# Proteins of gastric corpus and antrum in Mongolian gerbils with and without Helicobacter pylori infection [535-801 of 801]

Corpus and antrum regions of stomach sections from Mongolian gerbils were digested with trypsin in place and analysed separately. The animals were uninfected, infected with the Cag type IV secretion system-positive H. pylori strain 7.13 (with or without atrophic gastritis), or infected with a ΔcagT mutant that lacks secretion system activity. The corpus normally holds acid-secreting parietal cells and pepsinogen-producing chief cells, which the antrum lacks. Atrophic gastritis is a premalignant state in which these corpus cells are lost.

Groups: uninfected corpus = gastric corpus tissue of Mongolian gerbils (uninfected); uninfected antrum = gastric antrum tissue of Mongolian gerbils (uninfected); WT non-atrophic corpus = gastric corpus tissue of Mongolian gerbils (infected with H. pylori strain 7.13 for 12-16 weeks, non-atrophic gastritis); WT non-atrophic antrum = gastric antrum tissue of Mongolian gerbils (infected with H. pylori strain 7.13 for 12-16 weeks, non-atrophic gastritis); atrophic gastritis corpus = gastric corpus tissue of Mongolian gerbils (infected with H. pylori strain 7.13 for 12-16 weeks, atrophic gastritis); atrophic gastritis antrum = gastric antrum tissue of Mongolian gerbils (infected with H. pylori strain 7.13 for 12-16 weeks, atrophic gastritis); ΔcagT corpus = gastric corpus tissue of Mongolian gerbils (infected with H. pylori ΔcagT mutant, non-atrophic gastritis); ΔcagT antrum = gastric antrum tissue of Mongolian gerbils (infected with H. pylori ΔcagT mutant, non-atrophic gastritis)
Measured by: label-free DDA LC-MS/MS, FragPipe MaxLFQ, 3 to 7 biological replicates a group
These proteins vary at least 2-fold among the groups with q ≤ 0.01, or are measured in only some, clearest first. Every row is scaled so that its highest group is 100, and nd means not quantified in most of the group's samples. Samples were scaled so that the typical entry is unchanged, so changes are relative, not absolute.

gene or accession	name	organism	uninfected corpus	uninfected antrum	WT non-atrophic corpus	WT non-atrophic antrum	atrophic gastritis corpus	atrophic gastritis antrum	ΔcagT corpus	ΔcagT antrum
XP_021512891.1	peptidyl-prolyl cis-trans isomerase FKBP3		83	77	100	62	62	43	91	98
XP_021506148.1	voltage-dependent anion-selective channel protein 3 isoform X1		74	51	100	41	54	44	86	42
XP_021487171.1	arginine--tRNA ligase, cytoplasmic		50	nd	56	47	100	84	48	nd
XP_021493765.1	NADH dehydrogenase [ubiquinone] 1 alpha subcomplex subunit 13		76	nd	93	33	38	32	100	41
XP_021500361.1	serine/threonine-protein kinase 24 isoform X1		100	52	93	49	71	58	87	59
XP_021492762.1	dnaJ homolog subfamily C member 3		71	66	100	47	93	68	82	40
XP_021486594.1	unconventional myosin-Id		100	71	84	78	76	47	77	91
NP_076467.2	Golgi phosphoprotein 3		53	nd	59	nd	100	66	46	nd
XP_021517122.1	guanylate-binding protein 4-like		nd	nd	nd	20	100	69	nd	nd
XP_021505602.1	NADH dehydrogenase [ubiquinone] 1 beta subcomplex subunit 5, mitochondrial		55	nd	100	nd	30	nd	94	nd
XP_021517692.1	cathelicidin antimicrobial peptide		nd	nd	nd	nd	39	100	nd	nd
XP_021515302.1	elongation factor		86	nd	100	46	56	46	80	47
XP_021488324.1	beta-2-syntrophin		72	100	nd	86	40	71	72	76
XP_021497169.1	acidic leucine-rich nuclear phosphoprotein 32 family member B isoform X1		48	63	61	81	95	100	49	79
XP_021516380.1	glycogen phosphorylase, brain form		75	100	44	90	70	92	65	93
XP_021500156.1	transmembrane 9 superfamily member 2		44	nd	56	nd	100	78	41	50
XP_021493821.1	microtubule-associated protein 1S		53	74	49	68	75	100	51	65
XP_021493090.1	THO complex subunit 4		51	57	49	65	36	42	48	100
XP_021492246.1	tubulointerstitial nephritis antigen-like		85	86	84	100	33	51	93	90
XP_021497172.1	collagen alpha-1(XV) chain isoform X1		75	100	57	42	nd	nd	65	59
XP_021515777.1	5'-AMP-activated protein kinase catalytic subunit alpha-1		63	92	51	84	91	100	49	74
NP_001007614.1	probable ATP-dependent RNA helicase DDX5		50	43	59	82	100	89	57	68
XP_021515993.1	utrophin		84	86	88	83	48	54	88	100
ACTB	Actin, cytoplasmic 1	Ovis aries	54	85	40	100	46	67	54	69
XP_021520073.1	dihydropteridine reductase		59	nd	89	64	56	42	100	56
XP_021490482.1	aldehyde dehydrogenase family 3 member B2-like		nd	nd	28	nd	nd	nd	100	nd
XP_021498241.1	echinoderm microtubule-associated protein-like 1 isoform X1		97	93	100	81	52	41	97	82
XP_021500144.1	citrate lyase subunit beta-like protein, mitochondrial		55	nd	100	nd	25	nd	71	nd
NP_001193542.1	eIF5-mimic protein 2		47	66	47	64	85	100	60	51
XP_021509298.1	CDGSH iron-sulfur domain-containing protein 2		86	62	81	60	91	100	72	43
XP_021496914.1	radixin isoform X1		67	65	100	60	36	45	59	62
XP_021497554.1	xaa-Pro dipeptidase isoform X1		53	77	54	85	76	100	48	90
XP_021507979.1	FACT complex subunit SPT16		37	nd	45	68	100	93	nd	65
XP_021509376.1	syntaxin-7		55	nd	54	nd	87	100	53	nd
XP_021511907.1	glutathione S-transferase P		65	95	50	91	66	77	63	100
XP_021507467.1	prostaglandin reductase 1		59	62	60	61	47	30	72	100
XP_021495372.1	transmembrane 9 superfamily member 4 isoform X1		nd	nd	46	nd	100	66	nd	nd
XP_021519206.1	microtubule-associated protein 4 isoform X1		54	100	34	74	45	62	42	66
XP_021514101.1	L-threonine 3-dehydrogenase, mitochondrial		40	nd	100	nd	nd	nd	31	nd
XP_021489950.1	26S protease regulatory subunit 8		63	78	48	77	94	100	59	64
XP_021500757.1	dual oxidase 2		nd	nd	33	86	100	69	nd	nd
XP_021487193.1	UDP-glucose 4-epimerase		nd	42	38	56	100	61	42	41
XP_021516114.1	fumarylacetoacetase		70	nd	98	nd	32	nd	100	nd
XP_021499025.1	dual specificity mitogen-activated protein kinase kinase 4 isoform X1		56	100	42	100	65	77	56	82
XP_021506042.1	proteasome activator complex subunit 2 isoform X1		nd	nd	nd	43	82	100	nd	nd
XP_021501909.1	CD151 antigen		65	100	48	70	38	48	48	84
XP_021504391.1	protein ERGIC-53		88	47	100	54	97	81	73	47
XP_021483355.1	hydroxysteroid dehydrogenase-like protein 2		48	nd	100	nd	33	nd	69	nd
XP_021511601.1	receptor-type tyrosine-protein phosphatase C isoform X1		nd	nd	nd	29	84	100	nd	nd
NP_001101587.1	coatomer subunit zeta-1		50	56	71	67	100	89	48	41
XP_021508497.1	sphingosine-1-phosphate lyase 1 isoform X1		48	nd	nd	nd	70	100	39	nd
XP_021498492.1	phosphatidylethanolamine-binding protein 1		74	92	98	89	48	60	100	86
XP_021496057.1	nodal modulator 1		65	46	100	49	64	55	77	44
XP_021514145.1	peroxisomal bifunctional enzyme		99	nd	100	39	82	79	84	49
XP_021504683.1	protein CASC4 isoform X1		38	nd	62	nd	100	48	52	nd
XP_021516360.1	protein S100-A11		nd	nd	nd	nd	64	100	33	67
WP_231190500.1	actin		47	100	33	96	38	71	66	82
XP_021516616.1	78 kDa glucose-regulated protein		60	40	100	52	80	67	61	48
XP_021502759.1	low affinity immunoglobulin gamma Fc region receptor II-like isoform X1		nd	nd	nd	41	64	100	nd	nd
XP_021484157.1	mucin-6-like, partial		45	nd	86	28	100	28	30	28
XP_021510550.1	bleomycin hydrolase		47	nd	nd	53	76	100	nd	49
XP_021503751.1	high mobility group protein B2		54	67	36	46	35	46	34	100
XP_021494089.1	EH domain-containing protein 1		56	100	46	76	49	74	53	71
XP_021496502.1	protein kinase C and casein kinase substrate in neurons protein 3 isoform X1		73	nd	100	nd	38	nd	87	nd
XP_021493460.1	farnesyl pyrophosphate synthase isoform X1		53	77	43	100	73	76	50	82
XP_021486433.1	dolichyl-diphosphooligosaccharide--protein glycosyltransferase 48 kDa subunit		81	46	100	59	90	68	76	46
XP_021512255.1	staphylococcal nuclease domain-containing protein 1		87	38	100	51	74	67	86	39
XP_021486480.1	basement membrane-specific heparan sulfate proteoglycan core protein isoform X1		63	100	46	65	38	54	64	72
XP_021513412.1	von Willebrand factor A domain-containing protein 5A isoform X1		45	nd	nd	nd	89	100	nd	nd
XP_021514862.1	tetraspanin-8 isoform X1		66	69	62	100	71	41	60	96
XP_021490309.1	myosin light chain kinase, smooth muscle isoform X2		40	100	nd	93	nd	35	nd	48
XP_021498881.1	polypeptide N-acetylgalactosaminyltransferase 4		39	nd	48	54	100	59	56	46
XP_021515925.1	arf-GAP domain and FG repeat-containing protein 1 isoform X1		60	nd	50	nd	94	100	nd	nd
XP_021488041.1	lysophosphatidic acid phosphatase type 6		76	nd	100	nd	43	nd	75	nd
XP_021482930.1	UDP-glucuronosyltransferase 1-1 isoform X1		nd	nd	nd	71	44	nd	nd	100
XP_021520217.1	1,4-alpha-glucan-branching enzyme-like, partial		87	61	100	57	43	41	86	57
XP_021508293.1	28S ribosomal protein S5, mitochondrial		70	nd	77	nd	39	nd	100	nd
XP_021503689.1	collagen alpha-1(III) chain		78	93	53	72	45	46	73	100
XP_021504379.1	echinoderm microtubule-associated protein-like 4 isoform X1		52	84	46	58	79	85	57	100
XP_021482434.1	microtubule-associated protein RP/EB family member 2		51	100	39	72	50	74	42	65
XP_021510094.1	keratin, type II cytoskeletal 7		79	43	62	43	89	100	65	53
XP_021486586.1	2,4-dienoyl-CoA reductase, mitochondrial		86	63	100	52	56	36	87	63
Arpc5	Actin-related protein 2/3 complex subunit 5	Mus musculus	nd	nd	45	nd	90	100	nd	nd
XP_021489415.1	potassium voltage-gated channel subfamily KQT member 1		73	nd	95	nd	34	nd	100	nd
XP_021512120.1	glutathione S-transferase alpha-4		nd	100	32	60	nd	nd	nd	nd
XP_021491382.1	lethal(2) giant larvae protein homolog 2		92	nd	100	nd	30	nd	99	nd
XP_021488395.1	protein NipSnap homolog 1		63	nd	76	nd	32	nd	100	nd
XP_021494505.1	coatomer subunit gamma-1		70	49	80	63	100	83	74	58
XP_021482611.1	Golgi-associated plant pathogenesis-related protein 1		56	100	nd	73	50	55	nd	90
XP_021509650.1	glyoxylate reductase/hydroxypyruvate reductase isoform X1		77	58	100	46	48	44	92	60
XP_021500122.1	medium-chain specific acyl-CoA dehydrogenase, mitochondrial		89	50	100	49	45	39	89	56
XP_021496506.1	ADP-ribosylation factor		100	72	77	64	100	79	96	43
XP_021502351.1	elastin isoform X1		63	100	40	98	60	54	68	99
XP_021499799.1	microtubule-associated protein 1B		50	100	nd	79	40	57	43	64
XP_021512397.1	LIM and senescent cell antigen-like-containing domain protein 1 isoform X4		61	99	54	100	46	64	62	69
XP_021509954.1	heterogeneous nuclear ribonucleoprotein A0		59	82	41	73	92	79	63	100
XP_021493064.1	protein disulfide-isomerase		77	40	100	43	84	48	90	50
XP_021504287.1	SWI/SNF-related matrix-associated actin-dependent regulator of chromatin subfamily A member 5		nd	nd	45	85	100	100	44	63
XP_021493931.1	transmembrane protein 43		68	80	nd	83	73	100	48	85
XP_021514110.1	carbonic anhydrase 9		90	36	100	26	38	nd	54	58
XP_021509442.1	sushi domain-containing protein 2 isoform X1		72	85	72	98	nd	48	55	100
XP_021503025.1	ensconsin isoform X2		87	nd	83	nd	49	nd	100	54
XP_021515794.1	GDP-L-fucose synthase		81	nd	100	59	79	49	87	64
XP_021519658.1	beta-catenin-like protein 1		nd	nd	44	nd	90	100	59	nd
XP_021512125.1	F-actin-capping protein subunit beta		48	55	70	79	85	100	60	70
XP_021512176.1	N-acylneuraminate cytidylyltransferase		71	50	71	47	100	56	69	47
XP_021488043.1	D-3-phosphoglycerate dehydrogenase		55	nd	47	nd	72	100	71	nd
XP_021485657.1	inositol 1,4,5-trisphosphate receptor type 3		51	nd	46	72	67	48	nd	100
XP_021506135.1	GMP reductase 1		95	nd	100	nd	42	51	96	nd
XP_021498626.1	annexin A7 isoform X1		47	60	59	100	92	86	65	92
XP_021486040.1	aldo-keto reductase family 1 member C13, partial		77	100	68	89	80	47	60	97
XP_021499118.1	protein disulfide-isomerase A6		63	48	83	63	100	85	73	54
XP_021489995.1	angiotensin-converting enzyme-like		59	87	52	69	51	41	55	100
XP_021516522.1	AP2-associated protein kinase 1		100	83	79	58	78	80	92	45
XP_021488771.1	ectonucleoside triphosphate diphosphohydrolase 1		49	nd	54	63	94	100	nd	nd
XP_003495161.1	coactosin-like protein		53	46	59	78	98	100	50	88
XP_021501594.1	beta-sarcoglycan		38	100	nd	76	nd	nd	nd	50
XP_021498601.1	bone marrow proteoglycan		nd	nd	nd	22	46	100	nd	nd
XP_021490864.1	choline dehydrogenase, mitochondrial		89	nd	100	nd	73	44	90	nd
XP_021484371.1	protein RCC2		nd	nd	nd	60	100	100	nd	nd
XP_021487344.1	glutathione S-transferase Mu 1		83	79	93	78	49	49	89	100
XP_021491591.1	sulfotransferase 1A1		71	100	43	79	55	80	62	99
XP_021513239.1	elongation factor Ts, mitochondrial		90	nd	100	59	65	46	59	45
XP_021494040.1	matrix metalloproteinase-9		nd	nd	nd	nd	46	100	nd	nd
XP_021511386.1	indoleamine 2,3-dioxygenase 2-like		nd	nd	nd	nd	42	100	nd	nd
XP_021518169.1	isobutyryl-CoA dehydrogenase, mitochondrial isoform X1		51	nd	100	nd	nd	nd	86	nd
XP_021514175.1	poly(U)-binding-splicing factor PUF60 isoform X1		44	nd	56	69	96	100	48	64
XP_021497819.1	echinoderm microtubule-associated protein-like 2 isoform X1		59	nd	46	100	46	44	66	nd
XP_021496900.1	BTB/POZ domain-containing protein KCTD12		nd	nd	nd	nd	67	100	nd	nd
XP_021485517.1	tapasin		nd	nd	nd	32	100	94	nd	nd
XP_021487671.1	translocation protein SEC62		76	62	77	53	100	88	81	45
XP_021517027.1	single-stranded DNA-binding protein, mitochondrial		68	nd	82	53	49	50	100	54
XP_021519770.1	dolichyl-diphosphooligosaccharide--protein glycosyltransferase subunit 2 isoform X1		93	45	100	nd	94	75	86	54
XP_021487368.1	serine--tRNA ligase, cytoplasmic isoform X1		67	60	100	67	47	49	72	77
XP_021486383.1	indoleamine 2,3-dioxygenase 1-like, partial		nd	nd	nd	nd	46	100	nd	nd
XP_021512719.1	poly		nd	nd	nd	47	86	100	nd	nd
XP_021496287.1	UDP-N-acetylhexosamine pyrophosphorylase isoform X1		81	nd	91	nd	75	53	100	49
XP_021496360.1	protein NOXP20		53	nd	55	65	100	84	47	54
XP_021494445.1	neural Wiskott-Aldrich syndrome protein		100	80	80	53	55	47	91	nd
XP_021491699.1	signal recognition particle subunit SRP68		78	48	100	56	75	64	95	48
XP_021497473.1	asparagine--tRNA ligase, cytoplasmic isoform X1		51	48	100	55	73	61	78	53
XP_021504663.1	plasminogen activator inhibitor 1 RNA-binding protein isoform X1		54	97	49	84	54	98	65	100
XP_021487916.1	cAMP-dependent protein kinase catalytic subunit alpha isoform X1		nd	100	49	85	58	76	nd	82
XP_021495592.1	proline synthase co-transcribed bacterial homolog protein		62	nd	100	57	60	49	91	51
XP_021487879.1	calreticulin		48	47	91	63	100	98	65	69
Sec22b	Vesicle-trafficking protein SEC22b	Rattus norvegicus	86	63	100	62	96	76	88	50
XP_021504378.1	cytochrome c oxidase subunit 7A-related protein, mitochondrial		84	nd	97	50	58	50	100	nd
XP_021501886.1	cell cycle exit and neuronal differentiation protein 1		nd	nd	nd	100	nd	49	nd	nd
XP_021520239.1	protein S100-A9		nd	nd	nd	nd	56	100	nd	nd
XP_021486909.1	cytochrome b-245 light chain		nd	nd	nd	nd	56	100	nd	nd
XP_021490796.1	aldose reductase-related protein 1		nd	nd	nd	91	100	36	nd	nd
XP_021509825.1	phospholipase D4 isoform X1		nd	nd	nd	nd	60	100	nd	nd
XP_021510050.1	nucleolar protein 58 isoform X1		67	nd	67	nd	95	100	60	nd
XP_021485780.1	interferon-inducible		nd	nd	nd	nd	54	100	nd	nd
XP_021485317.1	proteasome subunit beta type-8		nd	nd	nd	50	100	96	nd	nd
XP_021488545.1	neutrophil cytosol factor 2		nd	nd	nd	nd	61	100	nd	nd
XP_021486128.1	V-type proton ATPase catalytic subunit A-like, partial		57	nd	51	64	81	100	65	nd
XP_021507277.1	beta-enolase		nd	83	nd	100	nd	57	nd	nd
XP_021495070.1	transmembrane protein 87A isoform X2		nd	nd	57	nd	100	69	52	nd
XP_021497802.1	peptidoglycan recognition protein 1		nd	nd	nd	nd	100	46	nd	nd
XP_021488702.1	ATP-dependent Clp protease proteolytic subunit, mitochondrial		65	nd	100	nd	57	52	96	nd
XP_021515433.1	atypical kinase COQ8A, mitochondrial		48	nd	100	nd	nd	nd	63	nd
XP_021515912.1	carbonic anhydrase 13 isoform X1		58	nd	85	nd	55	nd	100	nd
XP_021497062.1	acyl-coenzyme A thioesterase 13		67	nd	100	nd	nd	nd	55	nd
XP_021485696.1	aldo-keto reductase family 1 member C13-like		100	nd	98	nd	47	nd	91	nd
XP_021495807.1	polymeric immunoglobulin receptor		nd	nd	nd	76	100	61	nd	nd
XP_021491995.1	junctophilin-2		57	100	nd	97	nd	43	46	56
XP_021492592.1	thy-1 membrane glycoprotein		nd	61	nd	nd	50	100	nd	nd
XP_021501889.1	ribonuclease inhibitor isoform X1		69	83	nd	71	89	100	58	70
XP_021516762.1	enoyl-CoA hydratase domain-containing protein 2, mitochondrial isoform X1		67	nd	100	nd	nd	nd	73	nd
XP_021489117.1	mitochondrial carrier homolog 1 isoform X2		85	75	75	nd	63	52	100	nd
XP_021509663.1	glycogen phosphorylase, liver form		nd	47	nd	nd	64	100	nd	71
XP_021497846.1	vasodilator-stimulated phosphoprotein isoform X2		nd	79	nd	79	78	100	nd	79
XP_021497930.1	fermitin family homolog 3		nd	nd	nd	nd	62	100	nd	nd
XP_021500755.1	normal mucosa of esophagus-specific gene 1 protein		nd	nd	nd	73	44	49	nd	100
XP_021488372.1	phosphoglycerate mutase 2		78	69	85	nd	48	53	100	60
XP_021485307.1	adaptin ear-binding coat-associated protein 2		nd	nd	55	nd	94	100	nd	nd
XP_005079916.1	MAP kinase-activated protein kinase 2		60	nd	nd	nd	78	100	54	nd
XP_021482167.1	betaine--homocysteine S-methyltransferase 1		nd	56	nd	80	nd	nd	nd	100
XP_021510498.1	sulfite oxidase, mitochondrial		58	nd	100	nd	nd	nd	73	nd
XP_021510644.1	ubiquinone biosynthesis protein COQ9, mitochondrial		57	nd	100	nd	nd	nd	86	nd
XP_021486195.1	NAD(P) transhydrogenase, mitochondrial-like, partial		54	nd	100	nd	nd	nd	96	nd
XP_021490897.1	inter-alpha-trypsin inhibitor heavy chain H3		nd	nd	nd	65	84	100	nd	66
XP_021499261.1	methylglutaconyl-CoA hydratase, mitochondrial isoform X2		75	nd	100	nd	nd	nd	70	nd
XP_021490880.1	signal peptidase complex subunit 1		72	nd	100	nd	70	60	82	nd
XP_021507440.1	aminoacyl tRNA synthase complex-interacting multifunctional protein 2		69	nd	81	nd	100	98	85	nd
XP_021497038.1	immunity-related		nd	nd	nd	62	100	90	nd	nd
XP_021496018.1	NAD(P) transhydrogenase, mitochondrial-like		57	nd	89	nd	nd	nd	100	nd
XP_021498807.1	epsin-3 isoform X1		70	nd	100	nd	nd	nd	91	nd
XP_021517063.1	hydroxyacid-oxoacid transhydrogenase, mitochondrial isoform X1		63	nd	100	nd	nd	nd	62	nd
XP_021505143.1	chloride intracellular channel protein 5		64	nd	100	nd	nd	nd	75	nd
XP_021502192.1	NADH dehydrogenase [ubiquinone] 1 alpha subcomplex subunit 6		70	nd	100	nd	nd	nd	90	nd
XP_021519335.1	cathepsin		nd	nd	nd	nd	61	100	nd	nd
XP_021502809.1	high affinity immunoglobulin epsilon receptor subunit gamma		nd	nd	nd	nd	81	100	nd	nd
XP_021519747.1	60S ribosomal protein L14		88	nd	100	nd	91	73	78	72
XP_021482755.1	polypeptide N-acetylgalactosaminyltransferase 3		nd	nd	nd	nd	100	63	nd	nd
XP_021497799.1	creatine kinase M-type		nd	60	nd	100	nd	nd	nd	63
XP_021510123.1	monocarboxylate transporter 2		65	nd	89	nd	nd	nd	100	nd
XP_021491981.1	serine/threonine-protein kinase 4		nd	nd	nd	nd	77	100	nd	nd
XP_021497948.1	O-acetyl-ADP-ribose deacetylase MACROD1 isoform X3		nd	nd	100	nd	nd	nd	81	nd
XP_021508391.1	succinyl-CoA:3-ketoacid coenzyme A transferase 1, mitochondrial-like		70	nd	100	nd	nd	nd	72	nd
XP_021500406.1	muscleblind-like protein 2 isoform X1		nd	nd	nd	89	93	100	69	90
XP_021507764.1	integrin alpha-5		nd	66	nd	100	nd	nd	nd	77
XP_021504313.1			72	86	84	nd	90	100	76	78
XP_021494702.1	purine nucleoside phosphorylase		nd	nd	nd	nd	88	100	nd	nd
XP_021516485.1	interferon-inducible		nd	nd	nd	58	100	75	nd	nd
XP_021499740.1	NADP-dependent malic enzyme, mitochondrial isoform X1		69	nd	100	nd	nd	nd	96	nd
XP_021516240.1	aquaporin-4 isoform X1		65	nd	100	nd	nd	nd	72	nd
XP_021509431.1	D-dopachrome decarboxylase		75	nd	100	nd	nd	nd	73	nd
XP_021489906.1	serine/threonine-protein phosphatase 6 regulatory subunit 3 isoform X1		98	nd	nd	nd	100	88	70	nd
XP_021484831.1	nucleophosmin		nd	nd	66	91	88	99	nd	100
XP_021483290.1	beta-1-syntrophin-like, partial		81	nd	100	nd	nd	nd	93	nd
XP_021486547.1	fibulin-1 isoform X1		nd	84	nd	99	71	100	nd	nd
XP_021484908.1	methylcrotonoyl-CoA carboxylase beta chain, mitochondrial, partial		75	nd	100	nd	nd	nd	98	nd
XP_021488806.1	methylcrotonoyl-CoA carboxylase subunit alpha, mitochondrial		77	nd	100	nd	nd	nd	83	nd
XP_021517875.1	short/branched chain specific acyl-CoA dehydrogenase, mitochondrial-like		75	nd	100	nd	nd	nd	89	nd
XP_021506983.1	diffuse panbronchiolitis critical region protein 1		nd	nd	nd	69	nd	nd	nd	100
SEC61A1	Protein transport protein Sec61 subunit alpha isoform 1	Pongo abelii	68	nd	95	nd	70	nd	100	nd
XP_021513616.1	protein MAL2		96	nd	100	nd	nd	nd	66	nd
XP_021516112.1	immunity-related		nd	nd	nd	nd	100	67	nd	nd
XP_021512042.1	translocon-associated protein subunit delta isoform X1		76	nd	100	nd	76	70	66	nd
XP_021498247.1	ena/VASP-like protein isoform X1		nd	nd	nd	nd	85	100	nd	nd
XP_021495812.1	specifically androgen-regulated gene protein isoform X1		81	nd	100	nd	nd	nd	79	nd
XP_021494898.1	Golgi reassembly-stacking protein 2		73	nd	89	nd	100	80	74	nd
XP_021519252.1	uncharacterized protein LOC110565804, partial		100	nd	96	nd	85	77	91	nd
XP_021494620.1	traB domain-containing protein isoform X1		100	nd	90	nd	72	nd	nd	nd
XP_021486606.1	pituitary tumor-transforming gene 1 protein-interacting protein		83	nd	100	nd	nd	nd	71	nd
XP_021512167.1	CD44 antigen-like, partial		nd	nd	nd	nd	78	100	nd	nd
XP_021493750.1	manganese-transporting ATPase 13A1		78	nd	93	nd	100	78	91	nd
XP_021491136.1	translation initiation factor eIF-2B subunit delta isoform X1		100	nd	nd	nd	nd	nd	83	nd
XP_021483680.1	septin-6 isoform X1		98	nd	97	nd	100	76	nd	nd
XP_021516379.1	monoacylglycerol lipase ABHD12-like		100	nd	84	nd	79	76	97	nd
XP_021508229.1	transmembrane emp24 domain-containing protein 7		87	nd	80	nd	100	74	nd	81
XP_021509979.1	apolipoprotein B-100		nd	nd	nd	nd	82	100	nd	nd
XP_021494899.1	lymphocyte antigen 75 isoform X2		nd	nd	nd	nd	100	84	nd	nd
XP_021488251.1	fatty acid 2-hydroxylase		93	nd	100	nd	nd	nd	77	nd
XP_021493185.1	adenosine kinase		83	nd	95	nd	nd	nd	100	nd
XP_021517121.1	guanylate-binding protein 5-like		nd	nd	nd	nd	91	100	nd	nd
XP_021490885.1	inter-alpha-trypsin inhibitor heavy chain H4 isoform X1		nd	nd	nd	nd	85	100	nd	nd
NP_001119520.1	translation machinery-associated protein 7		84	nd	100	95	94	nd	98	nd
XP_021482669.1	solute carrier family 26 member 9		83	nd	93	nd	nd	nd	100	nd
XP_021502692.1	serine protease inhibitor A3N-like		nd	nd	nd	nd	92	100	nd	nd
XP_021517574.1	GTPase IMAP family member 4-like		nd	nd	nd	nd	84	100	nd	nd
XP_021488643.1	proteasome subunit beta type-10		nd	nd	nd	nd	89	100	nd	nd
XP_021485232.1	antigen peptide transporter 1		nd	nd	nd	nd	100	88	nd	nd
XP_021487124.1	complement C1q subcomponent subunit A		nd	nd	nd	nd	91	100	nd	nd
XP_021517565.1	GTPase IMAP family member 7-like		nd	nd	nd	nd	100	86	nd	nd
XP_021519867.1	rho guanine nucleotide exchange factor 1		nd	nd	nd	nd	96	100	nd	nd
NP_001157721.1	tropomyosin alpha-1 chain isoform Tpm1.2st		nd	88	nd	90	nd	nd	nd	100
XP_021490281.1	pleiotropic regulator 1		nd	nd	nd	nd	91	100	nd	nd
XP_021490311.1	poly		nd	nd	nd	nd	100	88	nd	nd
XP_021484488.1	potassium voltage-gated channel subfamily E member 2		90	nd	100	nd	nd	nd	98	nd
XP_021487212.1	cytochrome c oxidase subunit 5B, mitochondrial		nd	nd	100	nd	nd	nd	94	nd
XP_021517586.1	platelet glycoprotein 4		100	nd	97	nd	nd	nd	97	nd
XP_021485304.1	antigen peptide transporter 2		nd	nd	nd	nd	100	94	nd	nd
XP_021487127.1	complement C1q subcomponent subunit C		nd	nd	nd	nd	93	100	nd	nd
XP_021509701.1	cdc42 effector protein 1		97	nd	100	nd	nd	nd	97	nd
XP_021491602.1	integrin alpha-L		nd	nd	nd	nd	96	100	nd	nd
XP_021490316.1	E3 ubiquitin-protein ligase DTX3L		nd	nd	nd	nd	96	100	nd	nd
XP_021501726.1	squamous cell carcinoma antigen recognized by T-cells 3		nd	nd	nd	nd	98	100	nd	nd
XP_021503889.1	macrosialin		nd	nd	nd	nd	98	100	nd	nd
XP_021482555.1	thymopoietin isoform X2		nd	nd	nd	nd	100	99	nd	nd
XP_021503376.1	protein PML-like isoform X3		nd	nd	nd	nd	100	100	nd	nd
XP_021492437.1	neutrophil cytosol factor 4		nd	nd	nd	nd	nd	100	nd	nd
XP_021482019.1	aldehyde dehydrogenase, dimeric NADP-preferring		nd	nd	nd	nd	nd	nd	nd	100
XP_021511075.1	syntaxin-4 isoform X1		nd	nd	100	nd	nd	nd	nd	nd
XP_021510605.1	protein stum homolog		nd	100	nd	nd	nd	nd	nd	nd